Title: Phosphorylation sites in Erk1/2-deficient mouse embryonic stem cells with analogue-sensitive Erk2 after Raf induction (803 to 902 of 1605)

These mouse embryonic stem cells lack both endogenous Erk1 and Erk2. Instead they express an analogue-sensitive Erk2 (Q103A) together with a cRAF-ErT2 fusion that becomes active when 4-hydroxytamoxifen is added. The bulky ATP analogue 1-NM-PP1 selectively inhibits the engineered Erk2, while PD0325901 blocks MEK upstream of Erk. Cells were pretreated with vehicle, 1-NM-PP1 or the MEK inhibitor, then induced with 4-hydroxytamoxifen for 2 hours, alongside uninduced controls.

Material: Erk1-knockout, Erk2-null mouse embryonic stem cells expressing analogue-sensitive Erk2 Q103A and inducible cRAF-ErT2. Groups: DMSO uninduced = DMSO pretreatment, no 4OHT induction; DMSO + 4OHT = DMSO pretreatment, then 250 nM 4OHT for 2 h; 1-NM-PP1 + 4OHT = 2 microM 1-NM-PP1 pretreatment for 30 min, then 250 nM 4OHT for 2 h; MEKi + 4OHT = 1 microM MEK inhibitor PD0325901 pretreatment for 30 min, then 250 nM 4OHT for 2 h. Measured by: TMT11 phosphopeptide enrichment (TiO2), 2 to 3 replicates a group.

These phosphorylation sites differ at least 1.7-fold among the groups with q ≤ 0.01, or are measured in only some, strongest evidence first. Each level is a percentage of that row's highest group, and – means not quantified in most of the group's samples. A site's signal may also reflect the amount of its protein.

Srrm2 S812 [Q8BTI8]: DMSO uninduced = 100, DMSO + 4OHT = 78, 1-NM-PP1 + 4OHT = 55, MEKi + 4OHT = 38; Rad18 S99 [Q9QXK2]: DMSO uninduced = 49, DMSO + 4OHT = 100, 1-NM-PP1 + 4OHT = 61, MEKi + 4OHT = 49; Ppp1r18 S212 [Q8BQ30]: DMSO uninduced = 74, DMSO + 4OHT = 100, 1-NM-PP1 + 4OHT = 68, MEKi + 4OHT = 39; Jade1 T654 [Q6ZPI0]: DMSO uninduced = 35, DMSO + 4OHT = 41, 1-NM-PP1 + 4OHT = 59, MEKi + 4OHT = 100; HSPA8 S254 [P11142]: DMSO uninduced = 100, DMSO + 4OHT = 87, 1-NM-PP1 + 4OHT = 50, MEKi + 4OHT = 36; Cwc22 S38 [Q8C5N3]: DMSO uninduced = 100, DMSO + 4OHT = 78, 1-NM-PP1 + 4OHT = 69, MEKi + 4OHT = 32; Unc13b S1262 [Q9Z1N9]: DMSO uninduced = 100, DMSO + 4OHT = 68, 1-NM-PP1 + 4OHT = 44, MEKi + 4OHT = 34; Nudc T99 [O35685]: DMSO uninduced = 40, DMSO + 4OHT = 100, 1-NM-PP1 + 4OHT = 56, MEKi + 4OHT = 55; Mtf1 S5 [Q07243]: DMSO uninduced = 45, DMSO + 4OHT = 100, 1-NM-PP1 + 4OHT = 57, MEKi + 4OHT = 53; Ank2 S3888 [Q8C8R3]: DMSO uninduced = 34, DMSO + 4OHT = 100, 1-NM-PP1 + 4OHT = 42, MEKi + 4OHT = 49; Frmd4a S696 [Q8BIE6]: DMSO uninduced = 100, DMSO + 4OHT = 66, 1-NM-PP1 + 4OHT = 50, MEKi + 4OHT = 32; Kif3b S681 [Q61771]: DMSO uninduced = 38, DMSO + 4OHT = 100, 1-NM-PP1 + 4OHT = 48, MEKi + 4OHT = 42; EMSY S213 [Q7Z589]: DMSO uninduced = 56, DMSO + 4OHT = 44, 1-NM-PP1 + 4OHT = 69, MEKi + 4OHT = 100; Arhgap35 S1176 [Q91YM2]: DMSO uninduced = 48, DMSO + 4OHT = 100, 1-NM-PP1 + 4OHT = 56, MEKi + 4OHT = 42; Knl1 S398 [Q66JQ7]: DMSO uninduced = 49, DMSO + 4OHT = 100, 1-NM-PP1 + 4OHT = 54, MEKi + 4OHT = 42; Setd2 S439 [E9Q5F9]: DMSO uninduced = 100, DMSO + 4OHT = 63, 1-NM-PP1 + 4OHT = 57, MEKi + 4OHT = 30; Pom121 S355 [Q8K3Z9]: DMSO uninduced = 58, DMSO + 4OHT = 100, 1-NM-PP1 + 4OHT = 47, MEKi + 4OHT = 30; Zmym2 S837 [Q9CU65]: DMSO uninduced = 47, DMSO + 4OHT = 100, 1-NM-PP1 + 4OHT = 56, MEKi + 4OHT = 47; Rad18 S103 [Q9QXK2]: DMSO uninduced = 50, DMSO + 4OHT = 100, 1-NM-PP1 + 4OHT = 61, MEKi + 4OHT = 49; Rpgr S518 [Q9R0X5]: DMSO uninduced = 47, DMSO + 4OHT = 100, 1-NM-PP1 + 4OHT = 57, MEKi + 4OHT = 60; Gsk3b S9 [Q9WV60]: DMSO uninduced = 40, DMSO + 4OHT = 100, 1-NM-PP1 + 4OHT = 51, MEKi + 4OHT = 40; Srrm2 S1395 [Q8BTI8]: DMSO uninduced = 77, DMSO + 4OHT = 100, 1-NM-PP1 + 4OHT = 58, MEKi + 4OHT = 37; Eif4b T500 [Q8BGD9]: DMSO uninduced = 50, DMSO + 4OHT = 100, 1-NM-PP1 + 4OHT = 46, MEKi + 4OHT = 50; Srrm2 T787 [Q8BTI8]: DMSO uninduced = 100, DMSO + 4OHT = 57, 1-NM-PP1 + 4OHT = 50, MEKi + 4OHT = 30; Mical1 S822 [Q8VDP3]: DMSO uninduced = 100, DMSO + 4OHT = 69, 1-NM-PP1 + 4OHT = 46, MEKi + 4OHT = 33; MAP2K1/MAP2K2 S218 [Q02750]: DMSO uninduced = 41, DMSO + 4OHT = 100, 1-NM-PP1 + 4OHT = 69, MEKi + 4OHT = 61; Tnks1bp1 S568 [P58871]: DMSO uninduced = 46, DMSO + 4OHT = 100, 1-NM-PP1 + 4OHT = 82, MEKi + 4OHT = 37; Limk2 S293 [O54785]: DMSO uninduced = 39, DMSO + 4OHT = 100, 1-NM-PP1 + 4OHT = 53, MEKi + 4OHT = 45.
Srgap2 S1053 [Q91Z67]: DMSO uninduced = 45, DMSO + 4OHT = 100, 1-NM-PP1 + 4OHT = 51, MEKi + 4OHT = 50; Lbr S69 [Q3U9G9]: DMSO uninduced = 85, DMSO + 4OHT = 100, 1-NM-PP1 + 4OHT = 62, MEKi + 4OHT = 38; Dlgap3 S712 [Q6PFD5]: DMSO uninduced = 57, DMSO + 4OHT = 100, 1-NM-PP1 + 4OHT = 46, MEKi + 4OHT = 39; Chd8 S552 [Q09XV5]: DMSO uninduced = 57, DMSO + 4OHT = 31, 1-NM-PP1 + 4OHT = 44, MEKi + 4OHT = 100; Hic2 S162 [Q9JLZ6]: DMSO uninduced = 48, DMSO + 4OHT = 100, 1-NM-PP1 + 4OHT = 46, MEKi + 4OHT = 41; Pcyt1b S327 [Q811Q9]: DMSO uninduced = 49, DMSO + 4OHT = 32, 1-NM-PP1 + 4OHT = 60, MEKi + 4OHT = 100; RNF2 S41 [Q99496]: DMSO uninduced = 45, DMSO + 4OHT = 100, 1-NM-PP1 + 4OHT = 56, MEKi + 4OHT = 60; Cep350 S1256 [E9Q309]: DMSO uninduced = 70, DMSO + 4OHT = 100, 1-NM-PP1 + 4OHT = 74, MEKi + 4OHT = 37; Ncoa1 S570 [P70365]: DMSO uninduced = 100, DMSO + 4OHT = 64, 1-NM-PP1 + 4OHT = 54, MEKi + 4OHT = 31; Cep55 S428 [Q8BT07]: DMSO uninduced = 58, DMSO + 4OHT = 100, 1-NM-PP1 + 4OHT = 49, MEKi + 4OHT = 44; Osbpl11 S179 [Q8CI95]: DMSO uninduced = 39, DMSO + 4OHT = 100, 1-NM-PP1 + 4OHT = 65, MEKi + 4OHT = 48; Flii S436 [Q9JJ28]: DMSO uninduced = 96, DMSO + 4OHT = 100, 1-NM-PP1 + 4OHT = 47, MEKi + 4OHT = 31; Tanc2 S1480 [A2A690]: DMSO uninduced = 100, DMSO + 4OHT = 83, 1-NM-PP1 + 4OHT = 58, MEKi + 4OHT = 32; Rab11fip1 S383 [Q9D620]: DMSO uninduced = 51, DMSO + 4OHT = 100, 1-NM-PP1 + 4OHT = 41, MEKi + 4OHT = 32; JUN/JUND S73 [P05412]: DMSO uninduced = 43, DMSO + 4OHT = 100, 1-NM-PP1 + 4OHT = 44, MEKi + 4OHT = 36; Eml1 S146 [Q05BC3]: DMSO uninduced = 44, DMSO + 4OHT = 100, 1-NM-PP1 + 4OHT = 44, MEKi + 4OHT = 33; Uba1 T800 [Q02053]: DMSO uninduced = 34, DMSO + 4OHT = 100, 1-NM-PP1 + 4OHT = 56, MEKi + 4OHT = 53; Ninl S896 [Q6ZQ12]: DMSO uninduced = 65, DMSO + 4OHT = 100, 1-NM-PP1 + 4OHT = 47, MEKi + 4OHT = 35; Ahnak S211 [E9Q616]: DMSO uninduced = 43, DMSO + 4OHT = 100, 1-NM-PP1 + 4OHT = 54, MEKi + 4OHT = 39; Map4k1 S403 [P70218]: DMSO uninduced = 48, DMSO + 4OHT = 100, 1-NM-PP1 + 4OHT = 57, MEKi + 4OHT = 45; Cdk13 T1058 [Q69ZA1]: DMSO uninduced = 34, DMSO + 4OHT = 35, 1-NM-PP1 + 4OHT = 71, MEKi + 4OHT = 100; MRGBP S191 [Q9NV56]: DMSO uninduced = 54, DMSO + 4OHT = 37, 1-NM-PP1 + 4OHT = 72, MEKi + 4OHT = 100; Srrm2 S1434 [Q8BTI8]: DMSO uninduced = 100, DMSO + 4OHT = 59, 1-NM-PP1 + 4OHT = 50, MEKi + 4OHT = 32; Zc3h3 S380 [Q8CHP0]: DMSO uninduced = 53, DMSO + 4OHT = 100, 1-NM-PP1 + 4OHT = 54, MEKi + 4OHT = 42; Rlim S78 [Q9WTV7]: DMSO uninduced = 40, DMSO + 4OHT = 100, 1-NM-PP1 + 4OHT = 48, MEKi + 4OHT = 46; Akap12 S684 [Q9WTQ5]: DMSO uninduced = 100, DMSO + 4OHT = 47, 1-NM-PP1 + 4OHT = 35, MEKi + 4OHT = 32; Chd8 S555 [Q09XV5]: DMSO uninduced = 56, DMSO + 4OHT = 37, 1-NM-PP1 + 4OHT = 53, MEKi + 4OHT = 100; Tacc1 S376 [Q6Y685]: DMSO uninduced = 55, DMSO + 4OHT = 100, 1-NM-PP1 + 4OHT = 88, MEKi + 4OHT = 42.
Ect2 S370 [Q07139]: DMSO uninduced = 44, DMSO + 4OHT = 66, 1-NM-PP1 + 4OHT = 80, MEKi + 4OHT = 100; CHD1 S1040 [O14646]: DMSO uninduced = 31, DMSO + 4OHT = 100, 1-NM-PP1 + 4OHT = 65, MEKi + 4OHT = 62; Rfc1 S252 [P35601]: DMSO uninduced = 49, DMSO + 4OHT = 100, 1-NM-PP1 + 4OHT = 80, MEKi + 4OHT = 53; Med26 S458 [Q7TN02]: DMSO uninduced = 37, DMSO + 4OHT = 100, 1-NM-PP1 + 4OHT = 42, MEKi + 4OHT = 43; Mbd3 S85 [Q9Z2D8]: DMSO uninduced = 100, DMSO + 4OHT = 52, 1-NM-PP1 + 4OHT = 45, MEKi + 4OHT = 35; Lrba S994 [Q9ESE1]: DMSO uninduced = 100, DMSO + 4OHT = 55, 1-NM-PP1 + 4OHT = 48, MEKi + 4OHT = 31; Ahctf1 S1930 [Q8CJF7]: DMSO uninduced = 55, DMSO + 4OHT = 100, 1-NM-PP1 + 4OHT = 62, MEKi + 4OHT = 48; Cep55 S423 [Q8BT07]: DMSO uninduced = 53, DMSO + 4OHT = 100, 1-NM-PP1 + 4OHT = 42, MEKi + 4OHT = 31; Mtdh T96 [Q80WJ7]: DMSO uninduced = 46, DMSO + 4OHT = 100, 1-NM-PP1 + 4OHT = 58, MEKi + 4OHT = 54; Tns3 Y773 [Q5SSZ5]: DMSO uninduced = 72, DMSO + 4OHT = 40, 1-NM-PP1 + 4OHT = 63, MEKi + 4OHT = 100; ZFYVE21 S19 [Q9BQ24]: DMSO uninduced = 32, DMSO + 4OHT = 44, 1-NM-PP1 + 4OHT = 53, MEKi + 4OHT = 100; Arhgef40 S1080 [Q3UPH7]: DMSO uninduced = 61, DMSO + 4OHT = 100, 1-NM-PP1 + 4OHT = 49, MEKi + 4OHT = 40; Rhbdf2 S357 [Q80WQ6]: DMSO uninduced = 47, DMSO + 4OHT = 100, 1-NM-PP1 + 4OHT = 63, MEKi + 4OHT = 40; RPL34 S12 [P49207]: DMSO uninduced = 51, DMSO + 4OHT = 100, 1-NM-PP1 + 4OHT = 51, MEKi + 4OHT = 44; BZW1 S411 [Q7L1Q6]: DMSO uninduced = 100, DMSO + 4OHT = 66, 1-NM-PP1 + 4OHT = 39, MEKi + 4OHT = 32; Srrm2 S1517 and/or S1521 [Q8BTI8]: DMSO uninduced = 100, DMSO + 4OHT = 57, 1-NM-PP1 + 4OHT = 44, MEKi + 4OHT = 36; Sugp1 S409 [Q8CH02]: DMSO uninduced = 49, DMSO + 4OHT = 100, 1-NM-PP1 + 4OHT = 50, MEKi + 4OHT = 48; Mycbp2 S2707 [Q7TPH6]: DMSO uninduced = 42, DMSO + 4OHT = 100, 1-NM-PP1 + 4OHT = 53, MEKi + 4OHT = 54; Hectd1 S1576 [Q69ZR2]: DMSO uninduced = 100, DMSO + 4OHT = 44, 1-NM-PP1 + 4OHT = 62, MEKi + 4OHT = 73; Ahnak S5557 [E9Q616]: DMSO uninduced = 81, DMSO + 4OHT = 36, 1-NM-PP1 + 4OHT = 71, MEKi + 4OHT = 100; Pom121 S352 [Q8K3Z9]: DMSO uninduced = 50, DMSO + 4OHT = 100, 1-NM-PP1 + 4OHT = 42, MEKi + 4OHT = 32; VCPIP1 S994 [Q96JH7]: DMSO uninduced = 86, DMSO + 4OHT = 42, 1-NM-PP1 + 4OHT = 73, MEKi + 4OHT = 100; Ccpg1 S191 [Q640L3]: DMSO uninduced = 90, DMSO + 4OHT = 47, 1-NM-PP1 + 4OHT = 82, MEKi + 4OHT = 100; Crtc2 S461 [Q3U182]: DMSO uninduced = 46, DMSO + 4OHT = 100, 1-NM-PP1 + 4OHT = 74, MEKi + 4OHT = 48; FBXO42 S376 [Q6P3S6]: DMSO uninduced = 46, DMSO + 4OHT = 100, 1-NM-PP1 + 4OHT = 57, MEKi + 4OHT = 41; Phip S674 [Q8VDD9]: DMSO uninduced = 51, DMSO + 4OHT = 100, 1-NM-PP1 + 4OHT = 66, MEKi + 4OHT = 43; Znf280d S145 [Q68FE8]: DMSO uninduced = 61, DMSO + 4OHT = 100, 1-NM-PP1 + 4OHT = 44, MEKi + 4OHT = 32; CDKL5 S407 [O76039]: DMSO uninduced = 36, DMSO + 4OHT = 100, 1-NM-PP1 + 4OHT = 77, MEKi + 4OHT = 45.
Birc6 S2245 [O88738]: DMSO uninduced = 100, DMSO + 4OHT = 59, 1-NM-PP1 + 4OHT = 45, MEKi + 4OHT = 36; Cep350 S1259 [E9Q309]: DMSO uninduced = 71, DMSO + 4OHT = 100, 1-NM-PP1 + 4OHT = 76, MEKi + 4OHT = 40; Chd8 T2039 [Q09XV5]: DMSO uninduced = 51, DMSO + 4OHT = 100, 1-NM-PP1 + 4OHT = 57, MEKi + 4OHT = 40; U2surp T919 [Q6NV83]: DMSO uninduced = 100, DMSO + 4OHT = 66, 1-NM-PP1 + 4OHT = 61, MEKi + 4OHT = 34; Erc1 S7 [Q99MI1]: DMSO uninduced = 100, DMSO + 4OHT = 45, 1-NM-PP1 + 4OHT = 65, MEKi + 4OHT = 55; Tpr T2184 [F6ZDS4]: DMSO uninduced = 50, DMSO + 4OHT = 100, 1-NM-PP1 + 4OHT = 55, MEKi + 4OHT = 44; PTK2 S463 [Q05397]: DMSO uninduced = 100, DMSO + 4OHT = 63, 1-NM-PP1 + 4OHT = 51, MEKi + 4OHT = 41; Map9 S414 [Q3TRR0]: DMSO uninduced = 100, DMSO + 4OHT = 31, 1-NM-PP1 + 4OHT = 69, MEKi + 4OHT = 59; Ahctf1 S1214 [Q8CJF7]: DMSO uninduced = 39, DMSO + 4OHT = 100, 1-NM-PP1 + 4OHT = 56, MEKi + 4OHT = 59; Kif20b S649 [Q80WE4]: DMSO uninduced = 100, DMSO + 4OHT = 62, 1-NM-PP1 + 4OHT = 52, MEKi + 4OHT = 44; Garre1 S934 [Q8C5X1]: DMSO uninduced = 43, DMSO + 4OHT = 100, 1-NM-PP1 + 4OHT = 72, MEKi + 4OHT = 53; Lin28a S200 [Q8K3Y3]: DMSO uninduced = 44, DMSO + 4OHT = 100, 1-NM-PP1 + 4OHT = 62, MEKi + 4OHT = 69; Map7d1 T455 [A2AJI0]: DMSO uninduced = 53, DMSO + 4OHT = 100, 1-NM-PP1 + 4OHT = 58, MEKi + 4OHT = 41; Rif1 S1005 and/or T1010 [Q6PR54]: DMSO uninduced = 32, DMSO + 4OHT = 48, 1-NM-PP1 + 4OHT = 57, MEKi + 4OHT = 100; FBXO42 S365 [Q6P3S6]: DMSO uninduced = 49, DMSO + 4OHT = 100, 1-NM-PP1 + 4OHT = 53, MEKi + 4OHT = 42; C2cd5 S305 [Q7TPS5]: DMSO uninduced = 57, DMSO + 4OHT = 100, 1-NM-PP1 + 4OHT = 65, MEKi + 4OHT = 48.